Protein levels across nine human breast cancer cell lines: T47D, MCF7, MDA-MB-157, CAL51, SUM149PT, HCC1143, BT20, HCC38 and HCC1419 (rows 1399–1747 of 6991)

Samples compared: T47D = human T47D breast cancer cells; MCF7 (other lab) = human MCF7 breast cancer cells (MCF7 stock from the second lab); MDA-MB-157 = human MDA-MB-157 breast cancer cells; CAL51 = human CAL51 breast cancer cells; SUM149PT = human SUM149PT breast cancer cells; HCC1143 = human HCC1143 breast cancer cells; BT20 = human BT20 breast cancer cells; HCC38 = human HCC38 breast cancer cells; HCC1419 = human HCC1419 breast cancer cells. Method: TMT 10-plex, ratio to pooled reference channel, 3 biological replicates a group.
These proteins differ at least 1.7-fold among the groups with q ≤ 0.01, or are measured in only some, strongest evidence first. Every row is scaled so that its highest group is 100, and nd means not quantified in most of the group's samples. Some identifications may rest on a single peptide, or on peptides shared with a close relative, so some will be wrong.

gene	description	T47D	MCF7 (other lab)	MDA-MB-157	CAL51	SUM149PT	HCC1143	BT20	HCC38	HCC1419
ACAT1	Acetyl-CoA acetyltransferase, mitochondrial	100	31	62	52	45	40	55	47	48
ECI2	Enoyl-CoA delta isomerase 2	83	25	71	30	37	27	43	56	100
GABARAPL2	Gamma-aminobutyric acid receptor-associated protein-like 2	41	59	52	61	67	33	100	52	32
PCP4	Calmodulin regulator protein PCP4	30	100	20	21	11	18	12	14	15
CALCOCO2	Calcium-binding and coiled-coil domain-containing protein 2	50	52	39	32	40	35	40	49	100
LNPEP	Leucyl-cystinyl aminopeptidase	100	53	46	51	27	43	53	44	46
DAPK2	Death-associated protein kinase 2	58	36	66	34	22	85	25	64	100
TRAF4	TNF receptor-associated factor 4	43	36	24	39	32	28	40	27	100
NBEA	Neurobeachin	32	93	30	59	37	37	45	39	100
SARAF	Store-operated calcium entry-associated regulatory factor	41	58	27	38	27	32	28	42	100
CD40	Tumor necrosis factor receptor superfamily member 5	30	9	14	19	13	15	100	15	21
RCAN1	Calcipressin-1	42	20	34	22	38	35	100	28	39
EFNB1	Ephrin-B1	22	28	100	29	50	34	32	36	27
LGALS3BP	Galectin-3-binding protein	63	100	56	37	32	82	74	31	42
MSI1	RNA-binding protein Musashi homolog 1	88	48	100	67	24	34	31	69	99
EPHA4	Ephrin type-A receptor 4	88	100	66	34	31	32	44	34	28
SIPA1L2	Signal-induced proliferation-associated 1-like protein 2	28	37	100	27	50	45	46	39	33
MAP7	Ensconsin	40	62	25	24	47	49	52	83	100
SHROOM3	Protein Shroom3	34	36	32	100	45	68	53	39	50
DPYD	Dihydropyrimidine dehydrogenase [NADP(+)]	25	46	72	100	38	76	36	46	36
PHAF1	Phagosome assembly factor 1	100	77	96	32	34	60	27	55	84
IVNS1ABP	Influenza virus NS1A-binding protein	47	54	85	100	37	40	31	32	28
ZNF532	Zinc finger protein 532	49	23	37	58	56	76	35	100	29
PWWP2A	PWWP domain-containing protein 2A	41	66	53	100	52	39	29	26	32
IFI35	Interferon-induced 35 kDa protein	56	51	98	28	94	57	89	100	43
NUSAP1	Nucleolar and spindle-associated protein 1	42	38	37	48	100	58	65	35	33
RAB12	RAB12, member RAS oncogene family	27	37	51	38	68	100	57	77	34
PRKAR2B	cAMP-dependent protein kinase type II-beta regulatory subunit	24	37	25	19	100	38	47	22	53
LPIN3	Phosphatidate phosphatase LPIN3	53	81	100	35	65	55	41	66	32
NUDT12	NAD-capped RNA hydrolase NUDT12	100	46	35	45	18	27	24	25	82
ATXN1	Ataxin-1	36	69	50	30	45	59	81	48	100
CEP41	Centrosomal protein of 41 kDa	43	64	100	29	78	48	56	81	37
QDPR	Dihydropteridine reductase	43	29	55	44	47	34	50	63	100
CRYBG3	Very large A-kinase anchor protein	57	29	55	40	78	64	100	49	35
MTARC2	Mitochondrial amidoxime reducing component 2	100	31	36	23	75	24	25	67	60
FUCA1	Tissue alpha-L-fucosidase	40	51	41	33	39	24	23	22	100
RBKS	Ribokinase	55	53	86	54	55	46	29	80	100
SIAE	Sialate O-acetylesterase	100	43	43	27	31	44	48	41	37
CYB561	Transmembrane ascorbate-dependent reductase CYB561	47	100	31	29	29	40	40	48	80
CDC42BPA	Serine/threonine-protein kinase MRCK alpha	71	32	100	44	59	57	55	60	44
PFKFB3	6-phosphofructo-2-kinase/fructose-2,6-bisphosphatase 3	100	24	43	29	32	33	28	36	31
GREB1L	GREB1-like protein	22	49	28	33	36	30	28	34	100
MYO1E	Unconventional myosin-Ie	31	32	48	37	72	77	100	50	39
LPCAT1	Lysophosphatidylcholine acyltransferase 1	43	100	49	51	28	49	69	47	36
BCL10	B-cell lymphoma/leukemia 10	30	36	51	32	50	44	37	100	36
ZNF512	Zinc finger protein 512	78	48	26	100	37	36	43	52	41
EPS8L2	Epidermal growth factor receptor kinase substrate 8-like protein 2	70	45	31	65	34	49	100	44	65
TK1	Thymidine kinase, cytosolic	44	50	61	42	50	100	51	67	32
MAGEC1	Melanoma-associated antigen C1	13	13	16	17	19	18	100	15	34
CPNE1	Copine-1	65	32	81	33	69	52	100	69	77
IL17RA	Interleukin-17 receptor A	23	36	30	58	34	38	27	100	24
FSD1	Fibronectin type III and SPRY domain-containing protein 1	24	47	100	29	62	77	50	58	32
NHS	Actin remodeling regulator NHS	26	40	71	83	100	42	90	51	36
TBC1D16	TBC1 domain family member 16	25	30	100	25	28	28	24	22	39
TRPM4	Transient receptor potential cation channel subfamily M member 4	58	44	31	30	31	65	45	42	100
ABCA3	Phospholipid-transporting ATPase ABCA3	100	43	30	21	22	32	20	23	59
CLGN	Calmegin	26	32	24	58	34	32	28	24	100
RAB18	Ras-related protein Rab-18	100	39	36	36	34	56	61	69	42
WWTR1	WW domain-containing transcription regulator protein 1	27	23	39	40	31	51	35	100	27
CSAD	Cysteine sulfinic acid decarboxylase	100	38	38	21	19	22	30	22	64
DOCK1	Dedicator of cytokinesis protein 1	33	42	88	100	80	72	60	57	55
PCLAF	PCNA-associated factor	66	100	46	93	47	73	43	62	29
NUDT19	Acyl-coenzyme A diphosphatase NUDT19	36	57	78	44	47	79	25	68	100
LLGL2	LLGL scribble cell polarity complex component 2	43	100	30	39	28	42	31	40	45
PRMT6	Protein arginine N-methyltransferase 6	25	100	24	29	27	34	33	34	31
ZFHX3	Zinc finger homeobox protein 3	35	99	36	60	83	53	100	37	56
MICALL2	MICAL-like protein 2	70	89	100	33	42	50	87	51	71
EPHX1	Epoxide hydrolase 1	37	29	76	28	36	32	57	100	46
TCF4	Transcription factor 4	26	17	33	18	57	47	30	100	15
IMPACT	Protein IMPACT	49	45	31	44	32	57	25	100	52
LAMA4	Laminin subunit alpha-4	25	26	100	26	83	33	28	63	26
F11R	Junctional adhesion molecule A	71	51	29	65	57	67	78	100	50
PALLD	Palladin	51	34	59	31	100	62	49	88	53
S100A16	Protein S100-A16	36	27	24	25	45	46	35	39	100
VCL	Vinculin	47	33	64	100	53	83	78	64	48
GAB2	GRB2-associated-binding protein 2	37	54	25	100	35	53	26	30	40
CYCS	Cytochrome c	66	40	100	39	80	28	32	29	36
STAU1	Double-stranded RNA-binding protein Staufen homolog 1	45	44	37	36	46	33	52	39	100
RABL6	Rab-like protein 6	47	58	32	32	32	32	52	30	100
REEP5	Receptor expression-enhancing protein 5	100	54	41	32	35	31	41	41	62
EPN2	Epsin-2	48	53	50	41	33	61	65	33	100
MMP14	Matrix metalloproteinase-14	29	34	94	100	83	85	34	78	29
NMD3	60S ribosomal export protein NMD3	46	100	33	47	38	37	35	38	40
PPL	Periplakin	71	96	36	35	50	81	96	100	55
THYN1	Thymocyte nuclear protein 1	100	39	47	65	65	30	54	27	32
PARVB	Beta-parvin	40	32	35	24	57	91	43	100	25
KCTD6	BTB/POZ domain-containing protein KCTD6	100	20	36	77	25	30	24	27	43
SPRY4	Protein sprouty homolog 4	22	24	28	100	42	33	34	32	53
DKK3	Dickkopf-related protein 3	15	15	100	14	20	27	12	23	15
MIPEP	Mitochondrial intermediate peptidase	57	53	33	64	37	43	45	44	100
PDS5B	Sister chromatid cohesion protein PDS5 homolog B	81	92	50	29	66	71	100	66	70
PLEKHA6	Pleckstrin homology domain-containing family A member 6	100	54	33	34	38	40	65	40	37
DAPP1	Dual adapter for phosphotyrosine and 3-phosphotyrosine and 3-phosphoinositide	25	26	26	29	100	55	90	42	34
ACYP2	Acylphosphatase-2	25	41	93	25	55	28	90	34	100
FOSL1	Fos-related antigen 1	22	16	52	17	100	60	52	91	24
ERMP1	Endoplasmic reticulum metallopeptidase 1	48	63	28	39	44	35	59	60	100
GNA12	Guanine nucleotide-binding protein subunit alpha-12	22	53	100	50	45	48	61	67	52
TFCP2	Alpha-globin transcription factor CP2	60	31	74	86	76	86	82	100	62
TTF2	Transcription termination factor 2	33	54	38	54	55	39	100	78	42
BLVRA	Biliverdin reductase A	89	72	91	42	46	69	33	39	100
PPM1E	Protein phosphatase 1E	25	100	53	34	38	52	31	28	28
RAB23	Ras-related protein Rab-23	33	44	100	60	49	87	63	51	45
AFAP1	Actin filament-associated protein 1	26	39	93	37	100	62	66	62	46
ARFRP1	ADP-ribosylation factor-related protein 1	33	44	45	31	42	25	31	25	100
ARMCX1	Armadillo repeat-containing X-linked protein 1	36	90	23	42	14	19	22	100	26
HTRA1	Serine protease HTRA1	19	28	100	17	35	10	20	14	16
GLI2	Zinc finger protein GLI2	23	16	58	100	21	33	25	20	20
ISG20	Interferon-stimulated gene 20 kDa protein	30	86	55	33	43	61	29	100	38
MEST	Mesoderm-specific transcript homolog protein	17	28	61	14	17	25	20	100	21
PLAT	Tissue-type plasminogen activator	17	18	35	18	100	28	28	21	25
PAG1	Phosphoprotein associated with glycosphingolipid-enriched microdomains 1	38	31	81	29	30	100	20	65	64
C11orf52	chromosome 11 open reading frame 52	100	32	22	12	20	30	23	22	40
MMUT	Methylmalonyl-CoA mutase, mitochondrial	38	51	53	38	38	48	33	40	100
TGFBR2	TGF-beta receptor type-2	23	41	62	32	75	100	52	83	29
FN3K	Fructosamine-3-kinase	98	47	100	31	84	70	38	48	52
RAB3IP	Rab-3A-interacting protein	100	69	27	45	66	71	49	45	28
NEK9	Serine/threonine-protein kinase Nek9	100	31	46	87	45	49	61	58	71
MICALL1	MICAL-like protein 1	47	34	57	84	61	100	92	55	34
DCBLD2	Discoidin, CUB and LCCL domain-containing protein 2	26	28	74	38	100	40	34	47	29
RCOR2	REST corepressor 2	29	37	17	100	19	34	18	30	25
FAM111B	Serine protease FAM111B	100	57	45	36	64	69	79	70	34
CALCRL	Calcitonin gene-related peptide type 1 receptor	20	17	32	100	16	44	23	20	21
RECQL	ATP-dependent DNA helicase Q1	73	36	42	38	100	68	61	57	34
NFATC2	Nuclear factor of activated T-cells, cytoplasmic 2	47	87	39	45	48	100	31	47	28
APOBEC3C	DNA dC->dU-editing enzyme APOBEC-3C	20	22	97	52	100	69	100	97	28
C8orf82	UPF0598 protein C8orf82	34	36	34	27	29	29	32	26	100
DAAM1	Disheveled-associated activator of morphogenesis 1	68	58	47	30	47	100	43	35	39
WIPF1	WAS/WASL-interacting protein family member 1	11	51	100	17	67	57	14	34	13
MCCC1	Methylcrotonoyl-CoA carboxylase subunit alpha, mitochondrial	100	61	47	35	34	32	60	40	66
PPFIA3	Liprin-alpha-3	58	43	41	31	38	59	45	33	100
WDR62	WD repeat-containing protein 62	41	31	100	55	49	81	100	69	53
SCARB1	Scavenger receptor class B member 1	56	56	41	55	43	48	27	100	26
ENPP5	Ectonucleotide pyrophosphatase/phosphodiesterase family member 5	58	40	20	19	40	68	31	45	100
FKBP9	Peptidyl-prolyl cis-trans isomerase FKBP9	35	40	100	44	54	40	43	39	33
MLLT11	Protein AF1q	64	31	79	56	100	31	33	72	25
SRXN1	Sulfiredoxin-1	43	31	33	40	26	31	40	100	37
PNKP	Bifunctional polynucleotide phosphatase/kinase	42	71	34	79	43	75	78	100	70
NUDT15	Nucleotide triphosphate diphosphatase NUDT15	29	38	27	100	37	52	54	58	31
METTL26	Methyltransferase-like 26	100	71	38	52	28	34	56	42	63
PLOD1	Procollagen-lysine,2-oxoglutarate 5-dioxygenase 1	29	27	100	65	50	52	42	56	34
ABCC5	ATP-binding cassette sub-family C member 5	35	44	37	32	32	37	49	44	100
B3GLCT	Beta-1,3-glucosyltransferase	27	41	55	59	46	71	100	74	45
ABCA5	Cholesterol transporter ABCA5	71	49	100	17	60	29	30	54	49
ADK	Adenosine kinase	100	60	43	33	47	53	63	58	38
HLA-A	HLA class I histocompatibility antigen, A alpha chain	24	46	83	27	76	37	32	100	26
NEBL	Nebulette	90	86	43	32	36	79	99	44	100
H1-2	Histone H1.2	54	78	45	100	39	51	32	72	42
PLEKHA2	Pleckstrin homology domain-containing family A member 2	32	27	100	29	68	28	45	77	24
SDC4	Syndecan-4	36	39	31	26	49	34	71	100	46
IGSF1	Immunoglobulin superfamily member 1	21	100	17	27	14	16	23	18	24
NAPA	Alpha-soluble NSF attachment protein	44	48	32	35	33	46	57	46	100
OAS3	2'-5'-oligoadenylate synthase 3	100	73	40	42	58	42	64	67	29
ACSM3	Acyl-coenzyme A synthetase ACSM3, mitochondrial	67	27	51	100	32	37	34	38	86
SH3BGRL	Adapter SH3BGRL	54	100	42	65	60	89	32	82	67
ITGAV	Integrin alpha-V	39	36	51	65	40	100	94	66	39
ENAH	Protein enabled homolog	48	33	69	39	48	59	64	100	55
SPEN	Msx2-interacting protein	33	91	76	84	100	78	80	75	70
STK10	Serine/threonine-protein kinase 10	36	47	100	32	73	54	75	55	39
UAP1	UDP-N-acetylhexosamine pyrophosphorylase	40	29	90	34	55	84	43	100	45
CCN5	CCN family member 5	17	100	19	24	15	19	18	20	16
IFIH1	Interferon-induced helicase C domain-containing protein 1	40	43	38	21	60	55	52	100	34
PSAT1	Phosphoserine aminotransferase	62	26	52	100	73	87	60	64	76
NOTCH2	Neurogenic locus notch homolog protein 2	46	50	57	39	44	33	100	67	53
ITGB3	Integrin beta-3	20	18	34	99	23	100	20	24	23
PPM1H	Protein phosphatase 1H	71	100	29	62	25	46	46	56	78
DIMT1	Dimethyladenosine transferase	42	53	45	100	41	51	41	54	30
FGFR4	Fibroblast growth factor receptor 4	32	33	46	42	26	34	28	38	100
ACOT9	Acyl-coenzyme A thioesterase 9, mitochondrial	42	32	100	35	67	33	48	34	30
SLC35F6	Solute carrier family 35 member F6	32	42	55	29	35	34	43	41	100
CLN5	Bis(monoacylglycero)phosphate synthase CLN5	88	35	39	62	31	33	30	32	100
SAT2	Thialysine N-epsilon-acetyltransferase	86	31	39	64	58	38	45	23	100
STIM1	Stromal interaction molecule 1	41	35	87	48	88	100	98	73	86
DNASE2	Deoxyribonuclease-2-alpha	90	58	67	42	57	33	58	52	100
OTULINL	Inactive ubiquitin thioesterase OTULINL	25	27	100	28	41	31	24	25	21
VAV2	Guanine nucleotide exchange factor VAV2	50	100	28	48	67	62	71	55	100
NAXD	ATP-dependent (S)-NAD(P)H-hydrate dehydratase	64	31	53	27	26	55	43	35	100
SAMHD1	Deoxynucleoside triphosphate triphosphohydrolase SAMHD1	64	44	38	35	37	57	32	100	34
PFKFB4	6-phosphofructo-2-kinase/fructose-2,6-bisphosphatase 4	26	31	23	23	28	30	32	29	100
CDK6	Cyclin-dependent kinase 6	33	36	100	62	97	99	53	90	45
CRELD1	Protein disulfide isomerase CRELD1	54	44	100	43	32	88	38	55	41
AMPD2	AMP deaminase 2	33	33	64	44	38	39	100	64	34
AMD1	S-adenosylmethionine decarboxylase proenzyme	36	38	43	88	100	44	42	56	26
ASAP1	Arf-GAP with SH3 domain, ANK repeat and PH domain-containing protein 1	36	50	100	33	52	50	63	51	52
PRDX2	Peroxiredoxin-2	60	78	34	61	66	40	60	47	100
XPNPEP3	Xaa-Pro aminopeptidase 3	78	44	41	60	35	76	32	45	100
PREX2	Phosphatidylinositol 3,4,5-trisphosphate-dependent Rac exchanger 2 protein	11	10	12	100	14	21	10	13	13
SGTB	Small glutamine-rich tetratricopeptide repeat-containing protein beta	31	31	74	100	45	73	51	81	37
RAI1	Retinoic acid-induced protein 1	57	85	55	61	48	49	44	34	100
LIG1	DNA ligase 1	50	100	35	91	55	81	87	62	47
HNMT	Histamine N-methyltransferase	26	49	100	59	54	69	21	51	40
SLC35A1	CMP-sialic acid transporter	59	58	27	35	19	23	26	26	100
FANCI	Fanconi anemia group I protein	55	100	38	98	65	58	74	65	35
ANK3	Ankyrin-3	71	74	32	37	34	43	43	80	100
CCNE1	G1/S-specific cyclin-E1	27	39	91	33	100	45	39	42	26
CAPN2	Calpain-2 catalytic subunit	47	32	74	48	72	77	100	82	46
DUSP14	dual specificity phosphatase 14	80	31	37	28	50	38	100	52	42
CGREF1	Cell growth regulator with EF hand domain protein 1	100	51	46	25	32	45	23	70	73
EVA1A	Protein eva-1 homolog A	17	21	72	35	35	100	50	36	24
IFT140	Intraflagellar transport protein 140 homolog	63	52	49	69	29	38	39	43	100
MYL9	Myosin regulatory light polypeptide 9	43	24	31	67	31	93	100	48	36
INF2	Inverted formin-2	33	66	60	39	45	100	50	70	34
PPP1R18	Phostensin	34	33	96	49	99	100	68	54	35
N4BP3	NEDD4-binding protein 3	35	100	39	33	24	39	24	28	43
P3H3	Prolyl 3-hydroxylase 3	23	16	27	100	16	51	16	62	23
OSBP2	Oxysterol-binding protein 2	36	52	31	25	100	81	47	36	48
GGT1	Glutathione hydrolase 1 proenzyme	38	14	23	18	16	18	20	35	100
PLXND1	Plexin-D1	40	66	61	100	31	34	30	32	46
SALL2	Sal-like protein 2	36	34	44	100	16	41	8	22	28
ELMO3	Engulfment and cell motility protein 3	64	45	29	25	63	62	100	40	48
BAG3	BAG family molecular chaperone regulator 3	53	100	40	35	33	44	35	41	39
SPG11	Spatacsin	100	60	33	62	50	55	61	52	84
SDR39U1	Epimerase family protein SDR39U1	50	50	41	56	24	36	44	25	100
SLC27A1	Long-chain fatty acid transport protein 1	47	30	47	26	32	100	36	36	51
TNFRSF10A	Tumor necrosis factor receptor superfamily member 10A	39	30	33	26	92	51	37	100	54
ARHGEF16	Rho guanine nucleotide exchange factor 16	61	100	32	39	44	60	74	61	70
LRRC59	Leucine-rich repeat-containing protein 59	45	49	46	34	77	61	38	46	100
CNTN1	Contactin-1	26	25	27	26	77	79	32	33	100
PHKA1	phosphorylase kinase, alpha 1 (muscle)	38	67	31	54	93	100	70	82	45
UBE2Z	Ubiquitin-conjugating enzyme E2 Z	43	58	35	35	37	46	37	40	100
CDKN1A	Cyclin-dependent kinase inhibitor 1	29	100	26	60	38	62	25	30	36
SLC7A11	Cystine/glutamate transporter	21	25	21	29	23	32	89	100	35
SCRN1	Secernin-1	61	58	100	43	46	42	46	35	78
CD14	Monocyte differentiation antigen CD14	24	22	75	23	100	46	28	45	31
CYP2S1	Cytochrome P450 2S1	74	20	22	19	23	100	22	37	20
GLA	Alpha-galactosidase A	37	100	61	40	26	36	24	63	44
SLC37A1	Glucose-6-phosphate exchanger SLC37A1	57	100	40	32	36	23	70	35	96
MYEF2	Myelin expression factor 2	100	82	33	79	38	73	40	53	54
ACTN4	Alpha-actinin-4	33	54	61	59	49	100	86	64	59
ACAP2	Arf-GAP with coiled-coil, ANK repeat and PH domain-containing protein 2	100	38	40	44	33	56	55	42	50
PHACTR1	Phosphatase and actin regulator 1	100	20	27	20	21	22	21	22	21
SH3BP4	SH3 domain-binding protein 4	44	36	100	86	46	83	51	84	79
PDK2	[Pyruvate dehydrogenase (acetyl-transferring)] kinase isozyme 2, mitochondrial	49	38	40	25	41	31	29	33	100
CHRM3	Muscarinic acetylcholine receptor M3	83	17	100	15	28	24	34	47	16
NEIL1	Endonuclease 8-like 1	100	28	30	30	59	38	71	48	95
SLC22A23	Solute carrier family 22 member 23	54	27	47	26	22	25	29	23	100
FASTKD1	FAST kinase domain-containing protein 1, mitochondrial	28	45	73	73	100	69	76	59	49
DYSF	Dysferlin	27	27	100	27	46	87	34	81	31
MTRR	Methionine synthase reductase	56	32	43	54	44	65	63	100	59
ZDHHC13	Palmitoyltransferase ZDHHC13	41	50	34	33	100	37	29	54	44
COL4A2	Collagen alpha-2(IV) chain	27	26	96	100	50	52	55	54	35
CLIC4	Chloride intracellular channel protein 4	36	42	73	47	85	100	80	51	79
PKIA	cAMP-dependent protein kinase inhibitor alpha	10	66	14	11	9	8	11	12	100
C6orf132	Uncharacterized protein C6orf132	94	47	37	45	90	65	97	46	100
NEU1	Sialidase-1	48	31	57	29	31	30	31	29	100
SLC38A2	Sodium-coupled neutral amino acid symporter 2	26	46	48	85	100	36	90	23	74
THNSL1	Threonine synthase-like 1	65	100	56	51	65	83	33	70	30
IFI44	Interferon-induced protein 44	11	20	37	16	18	16	12	100	17
LYRM1	LYR motif-containing protein 1	52	60	24	53	38	26	26	48	100
MAN1A1	Mannosyl-oligosaccharide 1,2-alpha-mannosidase IA	48	74	54	31	42	38	27	27	100
TBC1D8B	TBC1 domain family member 8B	35	20	20	25	32	38	59	59	100
ME2	NAD-dependent malic enzyme, mitochondrial	51	39	48	94	100	60	47	66	31
TUT4	Terminal uridylyltransferase 4	84	34	98	100	87	85	63	62	38
ALDH5A1	Succinate-semialdehyde dehydrogenase, mitochondrial	53	100	35	57	60	35	44	35	48
EPS15	Epidermal growth factor receptor substrate 15	75	100	74	75	87	80	98	34	98
HOOK1	Protein Hook homolog 1	96	83	35	91	64	74	62	52	100
MAFG	Transcription factor MafG	25	31	52	36	100	37	48	41	33
SLC26A6	Solute carrier family 26 member 6	44	51	62	41	51	41	38	34	100
SRGAP3	SLIT-ROBO Rho GTPase-activating protein 3	42	30	75	27	36	86	100	43	43
OSTF1	Osteoclast-stimulating factor 1	100	65	60	33	78	67	84	68	65
TNFRSF10B	Tumor necrosis factor receptor superfamily member 10B	52	45	38	67	100	46	42	53	28
ELAVL3	ELAV-like protein 3	15	16	100	15	20	18	24	17	14
C6orf89	Bombesin receptor-activated protein C6orf89	57	64	38	35	28	37	22	43	100
NLRP2	NLR family, pyrin domain containing 2	92	27	66	55	47	32	33	88	100
RAB24	Ras-related protein Rab-24	100	63	92	70	33	40	46	44	71
SMOX	Spermine oxidase	26	24	42	27	83	45	36	100	30
ASMTL	Probable bifunctional dTTP/UTP pyrophosphatase/methyltransferase protein	32	100	81	84	36	51	41	39	47
CD82	CD82 antigen	93	17	38	19	100	37	48	29	29
CFI	Complement factor I	30	24	100	28	34	30	50	100	35
C14orf119	Uncharacterized protein C14orf119	27	72	41	64	48	100	67	36	36
FOSL2	Fos-related antigen 2	24	58	53	45	100	61	91	42	41
PPP1R13L	RelA-associated inhibitor	78	53	46	36	47	86	100	81	87
MSMO1	Methylsterol monooxygenase 1	34	57	22	54	100	42	44	74	61
SQLE	Squalene monooxygenase	36	75	33	36	76	47	35	55	100
MSX2	Homeobox protein MSX-2	91	54	17	18	11	21	100	22	33
SLC6A6	Sodium- and chloride-dependent taurine transporter	65	52	44	32	38	48	100	61	29
SEPTIN5	Septin-5	55	68	100	27	28	41	25	38	27
SOX4	Transcription factor SOX-4	25	100	46	87	93	31	23	26	41
PTEN	Phosphatidylinositol 3,4,5-trisphosphate 3-phosphatase and dual-specificity protein phosphatase PTEN	100	77	85	24	24	60	31	21	77
TPRN	Taperin	65	68	48	48	44	49	54	31	100
ADGRG2	Adhesion G-protein coupled receptor G2	25	25	100	30	71	37	32	47	29
P2RX4	P2X purinoceptor 4	73	56	40	29	27	41	42	47	100
SFXN5	Sideroflexin-5	24	93	59	61	46	44	31	38	100
PITPNC1	Cytoplasmic phosphatidylinositol transfer protein 1	41	100	97	38	30	52	27	29	29
RHOF	Rho-related GTP-binding protein RhoF	61	90	31	100	53	54	72	50	28
SP100	Nuclear autoantigen Sp-100	43	56	80	40	71	58	69	100	31
DCLK2	Serine/threonine-protein kinase DCLK2	26	21	100	26	28	28	35	28	28
LYN	Tyrosine-protein kinase Lyn	48	53	53	72	100	64	87	62	34
ABLIM1	Actin-binding LIM protein 1	45	29	33	100	40	59	33	40	82
PMM1	Phosphomannomutase 1	34	43	100	35	70	83	41	84	47
CCDC117	Coiled-coil domain-containing protein 117	93	100	52	81	41	46	37	34	64
PREPL	Prolyl endopeptidase-like	100	53	43	76	33	48	45	55	68
APBB2	Amyloid beta precursor protein binding family B member 2	86	100	64	99	36	52	28	33	51
ELOVL3	Very long chain fatty acid elongase 3	33	26	26	21	100	24	26	22	27
RMDN1	Regulator of microtubule dynamics protein 1	100	86	56	37	44	57	36	53	67
FAM241A	Uncharacterized protein FAM241A	38	100	38	24	31	37	29	43	94
MMAA	Methylmalonic aciduria type A protein, mitochondrial	57	35	39	43	29	31	27	27	100
TMX3	Protein disulfide-isomerase TMX3	49	34	51	57	69	89	58	100	37
SNTB1	Beta-1-syntrophin	26	26	27	23	29	100	22	34	25
MKLN1	Muskelin	34	34	56	56	53	39	59	100	35
PCMT1	Protein-L-isoaspartate(D-aspartate) O-methyltransferase	76	67	66	50	55	78	64	32	100
CPQ	Carboxypeptidase Q	59	24	100	33	29	80	24	61	29
MTMR2	Phosphatidylinositol-3,5-bisphosphate 3-phosphatase MTMR2	76	43	88	100	75	100	85	98	36
RAB39B	RAB39B, member RAS oncogene family	28	72	89	33	30	26	27	24	100
DPCD	Protein DPCD	100	52	56	69	23	50	30	61	57
PDZD2	PDZ domain-containing protein 2	64	22	35	35	60	39	27	29	100
DHTKD1	2-oxoadipate dehydrogenase complex component E1	100	50	45	35	36	47	38	45	64
PRADC1	Protease-associated domain-containing protein 1	58	64	67	33	34	29	26	30	100
SLC1A5	Neutral amino acid transporter B(0)	52	72	35	46	36	51	65	55	100
HGFAC	Hepatocyte growth factor activator serine protease	27	46	23	46	100	17	49	50	35
TKTL2	Transketolase-like protein 2	39	56	36	100	47	58	85	45	73
TARS3	Threonine--tRNA ligase 2, cytoplasmic	46	100	70	83	28	47	50	42	67
ETV6	Transcription factor ETV6	25	31	30	39	100	68	45	49	32
NF1	Neurofibromin	100	44	61	66	29	69	73	62	45
CKAP2L	Cytoskeleton-associated protein 2-like	39	36	62	49	99	60	100	71	43
SKA1	SKA complex subunit 1	42	53	42	74	100	83	81	67	33
CBR1	Carbonyl reductase [NADPH] 1	77	50	69	34	58	65	82	65	100
TCF25	Ribosome quality control complex subunit TCF25	54	100	43	70	43	43	67	36	31
USP53	Ubiquitin carboxyl-terminal hydrolase 53	51	36	28	35	64	49	100	42	59
GOT1	Aspartate aminotransferase, cytoplasmic	100	39	49	36	43	52	35	42	64
ADIPOR1	Adiponectin receptor protein 1	57	37	31	24	25	27	30	27	100
C1orf21	Uncharacterized protein C1orf21	24	100	27	38	44	55	65	42	60
VPS26B	Vacuolar protein sorting-associated protein 26B	100	33	53	45	37	27	40	26	37
TATDN3	Deoxyribonuclease TATDN3	100	25	53	41	37	47	33	32	64
MLH1	DNA mismatch repair protein Mlh1	100	86	67	34	60	58	62	67	61
CEP135	Centrosomal protein of 135 kDa	44	43	47	100	40	61	44	49	34
MSRA	Mitochondrial peptide methionine sulfoxide reductase	90	64	32	51	63	39	75	100	33
HFE	Hereditary hemochromatosis protein	100	16	26	21	38	20	39	33	25
ACSS2	Acetyl-coenzyme A synthetase, cytoplasmic	65	34	74	47	61	100	58	57	91
CHUK	Inhibitor of nuclear factor kappa-B kinase subunit alpha	81	61	74	100	57	54	31	63	61
GALNT10	Polypeptide N-acetylgalactosaminyltransferase 10	100	62	73	67	32	45	40	36	70
SNX9	Sorting nexin-9	35	42	62	45	100	95	67	66	88
OXR1	Oxidation resistance protein 1	54	59	32	31	33	40	36	47	100
PTPRG	Receptor-type tyrosine-protein phosphatase gamma	29	57	57	86	100	80	79	35	37
CBX1	Chromobox protein homolog 1	45	96	37	52	41	70	38	53	100
SMURF2	E3 ubiquitin-protein ligase SMURF2	36	48	58	40	76	100	48	68	31
INAVA	Innate immunity activator protein	45	35	28	73	100	39	44	33	39
H1-10	Histone H1.10	46	100	36	49	41	43	35	35	54
BSPRY	B box and SPRY domain-containing protein	60	74	28	30	56	100	58	45	53
CD58	Lymphocyte function-associated antigen 3	26	37	39	24	65	43	100	74	27
CAV2	Caveolin-2	24	24	66	48	57	100	69	71	19
PCDHB3	Protocadherin beta-3	24	65	62	22	25	29	20	100	19
ATAD3B	ATPase family AAA domain-containing protein 3B	24	28	31	100	25	39	47	84	30
ATF6	Cyclic AMP-dependent transcription factor ATF-6 alpha	30	28	29	41	39	43	40	100	30
MICAL3	[F-actin]-monooxygenase MICAL3	35	33	50	44	50	86	45	100	43
NDUFA4	Cytochrome c oxidase subunit NDUFA4	100	76	51	65	30	44	44	43	99
SHISA2	Protein shisa-2 homolog	100	66	51	22	35	25	33	86	31
NME3	Nucleoside diphosphate kinase 3	100	88	33	31	47	31	37	34	73
MLYCD	Malonyl-CoA decarboxylase, mitochondrial	100	92	37	49	68	34	61	35	63
PSD4	PH and SEC7 domain-containing protein 4	52	58	31	29	37	44	42	44	100